Proteome of Phocaeicola vulgatus type strain after short exposure to benzbromarone or tolfenamic acid, alone or with erythromycin

Phocaeicola vulgatus type strain cells were grown anaerobically in mGAM medium to mid-exponential phase, then exposed for 30 minutes to benzbromarone or tolfenamic acid, each alone or together with 0.65 µM erythromycin, or left untreated. Benzbromarone is a uricosuric drug and tolfenamic acid a non-steroidal anti-inflammatory drug. At these doses both protect gut Bacteroidales from macrolide antibiotics such as erythromycin.

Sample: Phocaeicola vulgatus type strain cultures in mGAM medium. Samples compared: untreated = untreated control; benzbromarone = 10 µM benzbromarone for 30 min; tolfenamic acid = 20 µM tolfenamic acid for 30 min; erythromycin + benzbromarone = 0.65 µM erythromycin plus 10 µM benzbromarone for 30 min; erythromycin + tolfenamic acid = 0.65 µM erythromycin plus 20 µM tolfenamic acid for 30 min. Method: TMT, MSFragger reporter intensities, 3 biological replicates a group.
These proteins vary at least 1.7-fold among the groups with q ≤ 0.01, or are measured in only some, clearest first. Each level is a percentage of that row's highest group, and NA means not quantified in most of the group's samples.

* BVU_1673 Multidrug efflux protein; untreated = 37, benzbromarone = 100, tolfenamic acid = 78, erythromycin + benzbromarone = 95, erythromycin + tolfenamic acid = 80
* BVU_1675 Putative transport related, lipoprotein; untreated = 47, benzbromarone = 100, tolfenamic acid = 82, erythromycin + benzbromarone = 97, erythromycin + tolfenamic acid = 84
* clpB Chaperone protein ClpB; untreated = 53, benzbromarone = 100, tolfenamic acid = 60, erythromycin + benzbromarone = 88, erythromycin + tolfenamic acid = 59
* BVU_1674 Multidrug resistance protein, AcrB/AcrD family; untreated = 50, benzbromarone = 98, tolfenamic acid = 78, erythromycin + benzbromarone = 100, erythromycin + tolfenamic acid = 87
* BVU_3388 DUF3945 domain-containing protein; untreated = 100, benzbromarone = 57, tolfenamic acid = 82, erythromycin + benzbromarone = 63, erythromycin + tolfenamic acid = 86

Proteins of the BVU_1673–1675 RND-type efflux pump are higher in every drug-treated group than in untreated cells, most strongly with benzbromarone. The chaperone ClpB is also raised by benzbromarone, with or without erythromycin, but not by tolfenamic acid.